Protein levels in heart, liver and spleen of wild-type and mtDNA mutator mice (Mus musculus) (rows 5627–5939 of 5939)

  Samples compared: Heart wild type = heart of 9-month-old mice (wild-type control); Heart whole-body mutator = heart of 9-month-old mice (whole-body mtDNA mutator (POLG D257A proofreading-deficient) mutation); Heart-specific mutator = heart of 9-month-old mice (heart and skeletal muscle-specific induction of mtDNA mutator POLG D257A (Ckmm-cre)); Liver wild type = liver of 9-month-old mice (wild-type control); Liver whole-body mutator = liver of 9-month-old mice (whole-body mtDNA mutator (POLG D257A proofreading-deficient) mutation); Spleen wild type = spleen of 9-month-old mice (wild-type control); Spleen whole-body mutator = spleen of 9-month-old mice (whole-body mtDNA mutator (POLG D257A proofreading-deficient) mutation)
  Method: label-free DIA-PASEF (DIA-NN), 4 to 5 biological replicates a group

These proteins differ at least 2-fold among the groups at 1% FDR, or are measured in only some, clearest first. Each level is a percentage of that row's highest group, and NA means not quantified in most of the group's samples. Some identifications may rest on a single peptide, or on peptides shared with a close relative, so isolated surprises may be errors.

gene_name	description	Heart wild type	Heart whole-body mutator	Heart-specific mutator	Liver wild type	Liver whole-body mutator	Spleen wild type	Spleen whole-body mutator
Arxes1/Arxes2	Adipocyte-related X-chromosome expressed sequence 1	NA	NA	NA	NA	NA	50	100
Blm	RecQ-like DNA helicase BLM	NA	NA	NA	NA	NA	43	100
Ikbkg	NF-kappa-B essential modulator	53	56	54	56	47	100	83
Polr1e	DNA-directed RNA polymerase I subunit RPA49	NA	NA	NA	43	50	63	100
Slc7a1	High affinity cationic amino acid transporter 1	NA	NA	NA	NA	NA	44	100
Selenoi	Ethanolaminephosphotransferase 1	NA	NA	NA	89	100	NA	39
Mettl3	N(6)-adenosine-methyltransferase catalytic subunit METTL3	NA	57	78	46	39	100	80
Slc30a6	Zinc transporter 6	50	59	NA	90	100	92	82
Senp3	Sentrin-specific protease 3	NA	48	55	71	57	87	100
Cd200r1	Cell surface glycoprotein CD200 receptor 1	NA	NA	NA	NA	39	67	100
Mocs2	Molybdopterin synthase sulfur carrier subunit	61	100	48	93	84	40	37
Camsap3	Calmodulin-regulated spectrin-associated protein 3	NA	NA	NA	100	91	49	49
Msl3	MSL complex subunit 3	NA	NA	NA	42	NA	100	81
Slc39a10	Zinc transporter ZIP10	36	64	52	NA	NA	100	95
Map1b	Microtubule-associated protein 1B	94	100	97	NA	NA	63	46
Caprin1	Caprin-1	44	47	46	74	68	73	100
Ccdc97	Coiled-coil domain-containing protein 97	54	53	59	58	49	84	100
Dock5	Dedicator of cytokinesis protein 5	50	44	66	78	80	100	92
Aim2	Interferon-inducible protein AIM2	NA	NA	NA	NA	NA	100	49
Umad1	UMAP1-MVP12 associated (UMA) domain containing 1	71	100	80	60	40	60	41
Setx	Probable helicase senataxin	NA	NA	NA	49	49	100	90
Piezo1	Piezo-type mechanosensitive ion channel component 1	NA	100	NA	NA	NA	49	64
Star	Steroidogenic acute regulatory protein, mitochondrial	NA	NA	NA	NA	NA	47	100
Hps6	BLOC-2 complex member HPS6	61	73	45	51	53	100	84
Ankrd40	Ankyrin repeat domain-containing protein 40	96	81	100	69	70	NA	39
Rnpepl1	Aminopeptidase RNPEPL1	84	81	56	96	100	47	52
Nf2	Merlin	NA	NA	NA	76	50	100	93
Sppl2a	Signal peptide peptidase-like 2A	NA	NA	100	74	75	45	55
Stard3nl	STARD3 N-terminal-like protein	NA	NA	NA	34	44	100	66
Washc2	WASH complex subunit 2	47	50	47	70	69	100	84
Zcchc24	Zinc finger CCHC domain-containing protein 24	NA	NA	NA	100	71	48	NA
Dpcd	Protein DPCD	NA	NA	NA	41	NA	56	100
Sh3pxd2b	SH3 and PX domain-containing protein 2B	84	100	NA	NA	45	78	69
Itgb1	Integrin beta-1	82	100	83	49	59	76	68
Rpf1	Ribosome production factor 1	NA	NA	NA	59	48	85	100
Ccnc	Cyclin-C	NA	NA	48	100	85	48	64
Cdk4	Cyclin-dependent kinase 4	79	77	64	46	55	69	100
Map3k3	Mitogen-activated protein kinase kinase kinase 3	NA	42	48	100	NA	84	73
Ecm1	Extracellular matrix protein 1	50	70	61	73	100	57	88
Depdc7	DEP domain-containing protein 7	83	80	100	69	53	47	50
Oasl2	2'-5'-oligoadenylate synthase-like protein 2	NA	63	NA	45	71	92	100
Krt19	Keratin, type I cytoskeletal 19	40	36	38	46	40	100	58
Eif1a	Eukaryotic translation initiation factor 1A	NA	NA	NA	83	100	41	66
Pfdn2	Prefoldin subunit 2	66	72	57	49	45	79	100
Atp7a	Copper-transporting ATPase 1	100	75	83	49	62	61	54
Tut4	Terminal uridylyltransferase 4	82	44	64	64	62	100	74
Ubqln1	Ubiquilin-1	58	51	49	97	96	100	95
Sap30l	Histone deacetylase complex subunit SAP30L	NA	NA	NA	67	73	100	49
Osmr	Oncostatin-M-specific receptor subunit beta	NA	64	NA	NA	41	66	100
Ighv6-3	Immunoglobulin heavy variable 6-3	100	100	78	41	41	67	37
Arid2	AT-rich interactive domain-containing protein 2	60	100	NA	37	41	77	98
Gas6	Growth arrest-specific protein 6	45	58	NA	62	42	100	70
Ncapg2	Condensin-2 complex subunit G2	NA	100	NA	86	79	38	63
Uri1	Unconventional prefoldin RPB5 interactor	NA	NA	42	71	63	79	100
Prcc	Papillary Renal Cell carcinoma (Translocation-associated)	64	42	49	59	47	100	64
Aar2	Protein AAR2 homolog	NA	NA	NA	100	NA	35	67
Scnm1	Sodium channel modifier 1	NA	NA	NA	45	55	100	91
H2-M3	Histocompatibility 2, M region locus 3	NA	NA	NA	NA	NA	100	49
Elmo2	Engulfment and cell motility protein 2	70	57	57	47	58	100	85
Chp1	Calcineurin B homologous protein 1	69	66	71	100	97	45	51
Tanc1	Protein TANC1	70	100	92	52	58	51	48
Cd3g	T-cell surface glycoprotein CD3 gamma chain	NA	NA	NA	NA	NA	100	47
Naf1	H/ACA ribonucleoprotein complex non-core subunit NAF1	NA	NA	NA	40	43	53	100
Cideb	Lipid transferase CIDEB	NA	NA	NA	100	69	NA	NA
Enpp2	Autotaxin	NA	NA	NA	100	NA	51	41
Snrnp27	U4/U6.U5 small nuclear ribonucleoprotein 27 kDa protein	52	48	61	69	69	100	57
Grm1	Metabotropic glutamate receptor 1	49	65	51	NA	100	NA	NA
Kmt2c	Histone-lysine N-methyltransferase 2C	NA	NA	NA	46	66	83	100
Isg15	Ubiquitin-like protein ISG15	41	63	48	38	78	53	100
Alkbh8	tRNA (carboxymethyluridine(34)-5-O)-methyltransferase ALKBH8	NA	NA	NA	64	47	55	100
Cdk12	Cyclin-dependent kinase 12	80	100	62	39	38	81	59
Pcf11	Pre-mRNA cleavage complex 2 protein Pcf11	NA	100	51	48	41	95	98
Atp9b	Probable phospholipid-transporting ATPase IIB	NA	NA	NA	87	100	54	46
Osbpl7	Oxysterol-binding protein	NA	NA	NA	43	NA	92	100
Nfatc2	Nuclear factor of activated T-cells, cytoplasmic 2	41	NA	NA	NA	NA	100	40
Brip1os	4632419I22Rik protein	NA	NA	NA	NA	NA	44	100
Zfp91	E3 ubiquitin-protein ligase ZFP91	NA	NA	NA	44	48	100	70
Ang	Angiogenin	NA	NA	NA	NA	100	NA	45
Pja1	E3 ubiquitin-protein ligase Praja-1	61	60	74	100	90	51	49
B3glct	Beta-1,3-glucosyltransferase	87	77	100	NA	43	90	69
Abi3bp	ABI family member 3 binding protein	63	100	62	40	NA	42	38
Fas	Tumor necrosis factor receptor superfamily member 6	NA	84	NA	100	94	69	46
Kmt2b	Histone-lysine N-methyltransferase 2B	NA	NA	NA	61	42	99	100
Tmem168	Transmembrane protein 168	45	70	61	100	79	79	68
Sumf2	Inactive C-alpha-formylglycine-generating enzyme 2	NA	73	48	80	100	76	78
Slc35e1	Solute carrier family 35 member E1	83	100	69	72	61	53	42
Ammecr1	Nuclear protein AMMECR1	NA	NA	NA	NA	NA	47	100
Aldh3a1	Aldehyde dehydrogenase, dimeric NADP-preferring	NA	69	NA	NA	NA	100	43
Marchf6	E3 ubiquitin-protein ligase MARCHF6	90	100	91	82	70	82	39
Igkv12-41	Immunoglobulin kappa chain variable 12-41	76	81	100	54	67	96	46
Rubcn	Run domain Beclin-1-interacting and cysteine-rich domain-containing protein	NA	NA	NA	46	49	100	55
Cd99	CD99 antigen	74	88	76	42	44	100	52
Fam20c	Extracellular serine/threonine protein kinase FAM20C	NA	NA	NA	100	85	48	NA
Cast	Calpastatin	86	100	76	45	46	82	77
Tsc22d3	TSC22 domain family protein 3	96	88	100	47	45	89	67
Timd4	T-cell immunoglobulin and mucin domain-containing protein 4	NA	NA	NA	NA	72	100	49
Szrd1	SUZ RNA-binding domain-containing	49	57	50	51	48	100	80
Arid4a	AT-rich interactive domain-containing protein 4A	NA	NA	50	63	48	100	97
Camkmt	Calmodulin-lysine N-methyltransferase	NA	NA	NA	43	NA	100	67
Slc23a2	Solute carrier family 23 member 2	NA	43	NA	90	100	63	55
Tmsb15b1	Thymosin beta	NA	NA	NA	NA	NA	100	46
Fcer2	Low affinity immunoglobulin epsilon Fc receptor	NA	NA	NA	NA	NA	100	47
Traf2	TNF receptor-associated factor 2	100	98	84	66	44	68	63
Yae1d1	Essential protein Yae1 N-terminal domain-containing protein	52	53	49	100	89	69	59
Nemp1	Nuclear envelope integral membrane protein 1	NA	78	NA	45	62	100	80
Fat1	FAT atypical cadherin 1	59	NA	66	100	92	57	46
Cdca8	Borealin	NA	NA	NA	NA	NA	47	100
Becn1	Beclin-1	69	70	46	76	65	100	80
Nbr1	Next to BRCA1 gene 1 protein	NA	NA	NA	100	76	40	72
Itgb6	Integrin beta-6	95	NA	100	45	60	77	69
Fam219a	Protein FAM219A	NA	NA	NA	NA	49	81	100
Rgs12	Regulator of G-protein signaling 12	NA	100	NA	NA	NA	46	87
Ddx20	Probable ATP-dependent RNA helicase DDX20	55	64	45	55	49	68	100
Elf4	ETS-related transcription factor Elf-4	NA	NA	NA	NA	NA	100	48
Scarb2	Lysosome membrane protein 2	68	76	69	100	88	52	46
Tnxb	Tenascin XB	78	100	90	60	43	79	64
Ccnt1	Cyclin-T1	57	NA	47	74	59	100	94
Trim2	Tripartite motif-containing protein 2	71	49	NA	100	83	57	46
Golph3l	Golgi phosphoprotein 3-like	NA	NA	NA	57	44	80	100
Pigo	GPI ethanolamine phosphate transferase 3, catalytic subunit	NA	NA	NA	95	100	49	52
Tspo	Translocator protein	70	53	46	86	100	56	65
Cyp4f3	Cytochrome P450 4F3	NA	NA	NA	NA	NA	100	42
Arrb2	Beta-arrestin-2	67	47	55	41	47	80	100
Crybb3	Beta-crystallin B3	NA	NA	NA	NA	NA	46	100
Camk2b	Calcium/calmodulin-dependent protein kinase type II subunit beta	90	50	100	NA	NA	NA	NA
Yap1	Transcriptional coactivator YAP1	100	92	76	92	83	51	42
Ighv7-1	Immunoglobulin heavy variable 7-1	57	72	86	NA	49	100	38
gag-pol	Putative gag-pol protein	56	62	72	50	45	62	100
Acat3	Acetyl-Coenzyme A acetyltransferase 3	NA	NA	NA	35	100	NA	NA
Nol10	Nucleolar protein 10	NA	100	44	43	42	55	99
Tmem134	Transmembrane protein 134	NA	NA	NA	100	NA	90	46
Pcmtd2	Protein-L-isoaspartate O-methyltransferase domain-containing protein 2	87	100	82	93	89	49	66
Stx5	Syntaxin-5	48	49	52	100	90	69	62
Dnajb14	DnaJ homolog subfamily B member 14	NA	NA	NA	100	70	48	58
Lsm1	U6 snRNA-associated Sm-like protein LSm1	54	49	54	62	55	100	90
Shld2	Shieldin complex subunit 2	85	96	98	60	49	100	86
Diaph3	Protein diaphanous homolog 3	NA	NA	NA	79	NA	48	100
Spc25	Kinetochore protein Spc25	NA	NA	NA	NA	NA	45	100
Prelp	Prolargin	41	42	46	68	44	100	56
Tpst1	Protein-tyrosine sulfotransferase 1	NA	NA	NA	100	68	78	46
Pou2af1	POU domain class 2-associating factor 1	NA	NA	NA	NA	NA	100	49
Espl1	Separin	NA	NA	NA	NA	NA	43	100
Pikfyve	1-phosphatidylinositol 3-phosphate 5-kinase	NA	50	NA	74	66	100	97
Tmem245	Transmembrane protein 245	80	100	50	76	87	66	89
Anln	Anillin	NA	NA	NA	NA	NA	49	100
Wdr47	WD repeat-containing protein 47	100	72	71	NA	42	81	78
Smc6	Structural maintenance of chromosomes protein 6	NA	100	44	52	42	82	63
Tmem9	Proton-transporting V-type ATPase complex assembly regulator TMEM9	NA	NA	NA	89	100	40	69
Slc25a28	Mitoferrin-2	100	NA	NA	70	69	45	88
Aagab	Alpha- and gamma-adaptin-binding protein p34	NA	44	44	77	65	100	94
Chuk	Inhibitor of nuclear factor kappa-B kinase subunit alpha	56	67	48	100	83	65	66
Slc35b4	Nucleotide sugar transporter SLC35B4	NA	NA	NA	61	45	100	NA
Zfp512b	Zinc finger protein 512B	78	97	76	54	48	100	85
Cfhr2	Complement factor H-related 2	100	NA	NA	43	58	41	NA
Epn3	Epsin-3	NA	NA	NA	NA	44	100	41
Pde4dip	Myomegalin	51	83	77	100	83	48	42
Terf2ip	Telomeric repeat-binding factor 2-interacting protein 1	NA	49	65	61	52	100	74
Gpr108	Protein GPR108	NA	100	94	58	53	40	46
Il21r	Interleukin-21 receptor	NA	NA	NA	NA	NA	100	42
Cd163	Scavenger receptor cysteine-rich type 1 protein M130	58	71	59	47	100	55	55
Uhrf1	E3 ubiquitin-protein ligase UHRF1	NA	NA	NA	42	44	47	100
Rpp38	Ribonuclease P protein subunit p38	NA	NA	NA	52	50	72	100
C1qb	Complement C1q subcomponent subunit B	79	100	52	50	80	87	76
Gpr89	Golgi pH regulator	NA	NA	NA	100	98	47	56
Sult1b1	Sulfotransferase 1B1	NA	NA	NA	100	67	NA	NA
Rnf4	E3 ubiquitin-protein ligase RNF4	NA	NA	NA	48	58	61	100
Nedd9	Enhancer of filamentation 1	NA	NA	NA	NA	NA	100	47
Rsrc2	Arginine/serine-rich coiled-coil protein 2	NA	NA	NA	54	46	100	94
Rdh12	Retinol dehydrogenase 12	NA	NA	NA	NA	100	79	47
Rdh16f2	Cis-retinol/3alpha hydroxysterol short-chain dehydrogenase-like protein	NA	NA	NA	63	100	NA	NA
Eapp	E2F-associated phosphoprotein	NA	NA	NA	49	49	84	100
Heatr5a	HEAT repeat-containing protein 5A	100	77	76	54	61	43	64
Ano1	Anoctamin-1	77	63	70	48	59	100	61
Tnrc6a	Trinucleotide repeat-containing gene 6A protein	NA	NA	NA	NA	43	79	100
Igf2bp2	Insulin-like growth factor 2 mRNA-binding protein 2	NA	88	91	NA	100	NA	40
Nat8f7/Nat8f3	N-acetyltransferase family 8 member 7	NA	NA	NA	100	35	NA	NA
Kif14	Kinesin-like protein KIF14	NA	NA	NA	NA	NA	49	100
Gmeb1	Glucocorticoid modulatory element-binding protein 1	NA	NA	63	46	48	100	69
Traf3ip3	TRAF3-interacting JNK-activating modulator	NA	NA	NA	NA	NA	100	44
Calu	Calumenin	68	86	66	49	47	100	95
Irak1	Interleukin-1 receptor-associated kinase 1	100	73	87	62	47	65	55
Pou2f1	POU domain, class 2, transcription factor 1	NA	NA	100	61	48	84	55
Nek3	Serine/threonine-protein kinase Nek3	100	NA	NA	NA	NA	62	48
Cyp3a25	Cytochrome P450 3A25	NA	NA	NA	100	74	NA	NA
Rap1gap2	Rap1 GTPase-activating protein 2	91	73	100	NA	NA	54	48
Ppp1r3f	Protein phosphatase 1 regulatory subunit 3F	NA	NA	NA	NA	100	NA	46
Srd5a3	Polyprenal reductase	NA	44	NA	79	100	71	62
Ppp4r3b	Serine/threonine-protein phosphatase 4 regulatory subunit 3B	NA	NA	NA	NA	47	98	100
Kif4	Chromosome-associated kinesin KIF4	NA	NA	NA	NA	NA	47	100
Bcl3	B-cell lymphoma 3 protein homolog	100	92	97	65	60	59	50
Kiaa0513	Uncharacterized protein KIAA0513	NA	NA	NA	54	49	95	100
Mbtd1	MBT domain-containing protein 1	NA	NA	NA	47	58	78	100
P2rx7	P2X purinoceptor 7	48	64	44	55	46	100	67
Dnaaf1	Dynein axonemal assembly factor 1	100	NA	NA	NA	44	58	46
St3gal2	CMP-N-acetylneuraminate-beta-galactosamide-alpha-2,3-sialyltransferase 2	NA	NA	NA	NA	NA	50	100
Slc38a5	Sodium-coupled neutral amino acid transporter 5	NA	NA	NA	NA	NA	48	100
Cdc45	Cell division control protein 45 homolog	NA	NA	NA	94	100	48	80
Gemin8	Gem-associated protein 8	NA	NA	NA	79	42	47	100
Sbk2	Serine/threonine-protein kinase SBK2	100	89	93	NA	NA	NA	46
Ift22	Intraflagellar transport protein 22 homolog	77	98	97	63	50	100	80
Fkbp10	Peptidyl-prolyl cis-trans isomerase FKBP10	86	100	82	50	48	61	77
Rassf4	Ras association domain-containing protein 4	NA	NA	NA	NA	44	100	75
Tmem230	Transmembrane protein 230	NA	NA	NA	100	85	83	48
Dennd6a	Protein DENND6A	43	NA	NA	97	91	100	100
Rnf169	E3 ubiquitin-protein ligase RNF169	NA	NA	NA	43	63	100	82
Ddx54	ATP-dependent RNA helicase DDX54	NA	63	NA	59	50	93	100
Znf22	Zinc finger protein 22	74	64	56	52	52	100	44
Tep1	Telomerase protein component 1	53	52	49	78	100	57	50
Dhx58	ATP-dependent RNA helicase DHX58	NA	46	NA	87	100	66	84
Q91WD4	UPF0415 protein C7orf25 homolog	NA	78	90	98	100	50	53
Chmp2b	Charged multivesicular body protein 2b	66	59	53	66	49	100	88
Nucb1	Nucleobindin-1	45	52	46	82	68	78	100
Tgfbr3	Transforming growth factor beta receptor type 3	77	100	76	NA	44	71	61
Phc2	Polyhomeotic-like protein 2	NA	63	57	50	48	100	81
Ddx52	Probable ATP-dependent RNA helicase DDX52	NA	NA	NA	48	NA	85	100
Casp12	Caspase-12	71	71	100	NA	NA	49	54
Rell1	RELT-like protein 1	NA	NA	NA	77	100	50	51
Crebbp	Histone lysine acetyltransferase CREBBP	NA	NA	NA	47	NA	100	81
Cr2	Complement receptor type 2	NA	NA	63	NA	NA	100	45
Tnfrsf1a	Tumor necrosis factor receptor superfamily member 1A	NA	NA	NA	100	76	47	77
Zkscan3	Zinc finger protein with KRAB and SCAN domains 3	NA	NA	NA	100	68	NA	47
Pla2g7	Platelet-activating factor acetylhydrolase	NA	100	NA	47	48	84	67
Ppp1r11	E3 ubiquitin-protein ligase PPP1R11	72	77	62	47	47	100	68
Supt7l	STAGA complex 65 subunit gamma	NA	NA	NA	57	49	100	82
Tagln3	Transgelin-3	NA	50	NA	NA	NA	100	89
Sorcs2	VPS10 domain-containing receptor SorCS2	100	NA	73	NA	NA	50	46
Ckmt1	Creatine kinase U-type, mitochondrial	100	87	67	NA	NA	44	62
Fbxo42	F-box only protein 42	50	NA	100	57	52	47	63
Ski	Ski oncogene	NA	NA	NA	46	49	94	100
Nol6	Nucleolar protein 6	46	NA	71	53	50	74	100
Parp2	Poly [ADP-ribose] polymerase 2	NA	NA	NA	NA	44	100	89
Shtn1	Shootin-1	81	NA	NA	100	96	92	46
Igkv5-48	Immunoglobulin kappa variable 5-48	56	71	80	47	50	100	57
Faim	Fas apoptotic inhibitory molecule 1	NA	NA	65	56	48	100	89
Aox2	Aldehyde oxidase 2	NA	NA	NA	94	100	50	69
Slc22a27	Solute carrier family 22 member 27	NA	NA	NA	37	100	NA	NA
Ca5a	Carbonic anhydrase 5A, mitochondrial	NA	NA	NA	91	92	62	100
Pram1	PML-RARA-regulated adapter molecule 1	NA	NA	NA	37	30	38	100
IntS13	Integrator complex subunit 13	64	46	57	70	72	93	100
Ccser2	Serine-rich coiled-coil domain-containing protein 2	91	94	100	NA	NA	49	NA
Arhgap39	Rho GTPase-activating protein 39	88	98	100	65	61	70	48
Nefl	Neurofilament light polypeptide	100	65	95	69	59	56	46
Slc25a39	Mitochondrial glutathione transporter SLC25A39	NA	NA	NA	77	100	NA	45
Rlim	E3 ubiquitin-protein ligase RLIM	NA	NA	80	62	50	94	100
Phospho2	Pyridoxal phosphate phosphatase PHOSPHO2	100	74	71	76	70	54	49
Pwwp3a	PWWP domain-containing DNA repair factor 3A	NA	NA	NA	46	NA	100	69
Pknox1	Homeobox protein PKNOX1	NA	NA	NA	46	NA	100	86
Zc2hc1b	Zinc finger C2HC domain-containing protein 1B	NA	NA	NA	NA	47	100	77
Orc1	Origin recognition complex subunit 1	NA	NA	NA	NA	NA	49	100
Rab23	Ras-related protein Rab-23	73	100	79	49	50	69	61
Man2a2	Alpha-mannosidase 2x	100	80	87	86	55	49	50
Gemin2	Gem-associated protein 2	NA	NA	47	63	70	79	100
Zbtb11	Zinc finger and BTB domain-containing protein 11	NA	NA	NA	NA	50	81	100
Cyp4a31	Cytochrome P450, family 4, subfamily a, polypeptide 31	100	NA	86	NA	NA	58	49
Bmp1	Bone morphogenetic protein 1	NA	NA	NA	100	88	58	47
Hmgn3	High mobility group nucleosome-binding domain-containing protein 3	90	100	75	79	69	74	49
Cyp4f15	Cyp4f15 protein	NA	NA	NA	100	90	NA	40
Ighv14-2	Immunoglobulin heavy variable 14-2	83	49	91	94	74	100	57
B4galnt1	Beta-1,4 N-acetylgalactosaminyltransferase 1	NA	NA	NA	76	64	100	84
Brd8	Bromodomain-containing protein 8	NA	NA	NA	55	49	92	100
Txlng	Gamma-taxilin	NA	NA	67	100	91	49	70
Klhl31	Kelch-like protein 31	100	83	90	NA	NA	NA	NA
Tecrl	Trans-2,3-enoyl-CoA reductase-like	92	83	100	NA	NA	NA	NA
Spn	Leukosialin	NA	NA	NA	NA	NA	79	100
Myh1	Myosin-1	NA	76	100	NA	NA	NA	NA
Myl1	Myosin light chain 1/3, skeletal muscle isoform	100	79	79	NA	NA	NA	NA
Ripor2	Rho family-interacting cell polarization regulator 2	41	NA	NA	NA	NA	100	55
Grb7	Growth factor receptor-bound protein 7	NA	NA	NA	100	80	NA	NA
Popdc1	Popeye domain-containing protein 1	100	92	88	NA	NA	NA	NA
Parvg	Gamma-parvin	NA	NA	NA	NA	63	100	99
Fbp2	Fructose-1,6-bisphosphatase isozyme 2	100	96	83	NA	NA	NA	NA
Ca14	Carbonic anhydrase 14	66	61	67	100	90	NA	NA
Unc45b	Protein unc-45 homolog B	99	72	100	63	NA	NA	NA
Slc38a4	Sodium-coupled neutral amino acid transporter 4	NA	NA	NA	100	71	NA	NA
Etnk2	Ethanolamine kinase 2	NA	NA	NA	74	100	NA	NA
Gdf10	Growth/differentiation factor 10	100	83	86	NA	NA	NA	NA
Ak5	Adenylate kinase isoenzyme 5	100	87	96	NA	NA	NA	NA
Lrrc39	Leucine-rich repeat-containing protein 39	99	86	100	NA	NA	NA	NA
Fmo4	Dimethylaniline monooxygenase [N-oxide-forming] 4	NA	NA	NA	76	100	NA	NA
Hsd17b2	Estradiol 17-beta-dehydrogenase 2	NA	NA	NA	100	81	NA	NA
Sgca	Alpha-sarcoglycan	100	93	92	NA	NA	NA	NA
Cacna1c	Voltage-dependent L-type calcium channel subunit alpha-1C	100	83	83	NA	NA	NA	NA
Myh13	Myosin, heavy polypeptide 13, skeletal muscle	100	88	100	NA	NA	NA	NA
Trim55	Tripartite motif-containing 55	100	89	94	NA	NA	NA	NA
Tmem38a	Trimeric intracellular cation channel type A	99	87	100	NA	NA	NA	NA
Slc22a1	Solute carrier family 22 member 1	NA	NA	NA	100	87	NA	NA
Fbxo40	F-box only protein 40	87	86	100	NA	NA	NA	NA
Ankrd1	Ankyrin repeat domain-containing protein 1	78	100	75	NA	NA	NA	NA
Timeless	Protein timeless homolog	NA	NA	NA	NA	NA	50	100
Kcnj11	ATP-sensitive inward rectifier potassium channel 11	100	89	92	NA	NA	NA	NA
Gjb1	Gap junction beta-1 protein	NA	NA	NA	100	88	NA	NA
Gjb2	Gap junction beta-2 protein	NA	NA	NA	100	87	NA	NA
Pstpip1	Proline-serine-threonine phosphatase-interacting protein 1	NA	NA	NA	NA	NA	100	89
Slc25a34	Solute carrier family 25 member 34	100	94	91	NA	NA	NA	NA
Slc14a1	Urea transporter 1	NA	NA	NA	NA	NA	72	100
Fads6	Fatty acid desaturase 6	NA	NA	NA	94	100	NA	NA
Fam25a	Protein FAM25A	NA	NA	NA	100	90	NA	NA
Coro6	Coronin-6	99	80	100	NA	NA	NA	NA
Mypn	Myopalladin	99	96	100	NA	NA	NA	NA
Cdnf	Cerebral dopamine neurotrophic factor	100	92	88	NA	NA	NA	NA
Col6a5	Collagen alpha-5(VI) chain	NA	NA	NA	67	100	78	76
Lsmem2	Leucine-rich single-pass membrane protein 2	100	80	91	NA	NA	NA	NA
Slc6a12	Sodium- and chloride-dependent betaine transporter	NA	NA	NA	100	79	NA	NA
Vldlr	Very low-density lipoprotein receptor	100	98	97	NA	NA	NA	NA
Tmem182	Transmembrane protein 182	94	100	82	NA	NA	NA	NA
Fitm1	Fat storage-inducing transmembrane protein 1	89	82	100	NA	NA	NA	NA
Cldn3	Claudin-3	NA	NA	NA	99	100	NA	NA
Dhrs7l	Dehydrogenase/reductase 7 like 1	NA	NA	NA	89	100	NA	NA
Lrrc10	Leucine-rich repeat-containing protein 10	100	92	91	NA	NA	NA	NA
Gdpd2	Glycerophosphoinositol inositolphosphodiesterase GDPD2	NA	NA	NA	NA	NA	100	93
Phkg1	Phosphorylase b kinase gamma catalytic chain, skeletal muscle/heart isoform	97	93	100	NA	NA	NA	NA
Cav3	Caveolin-3	95	100	99	NA	NA	NA	NA
Hacd1	Very-long-chain (3R)-3-hydroxyacyl-CoA dehydratase 1	97	100	100	NA	NA	NA	NA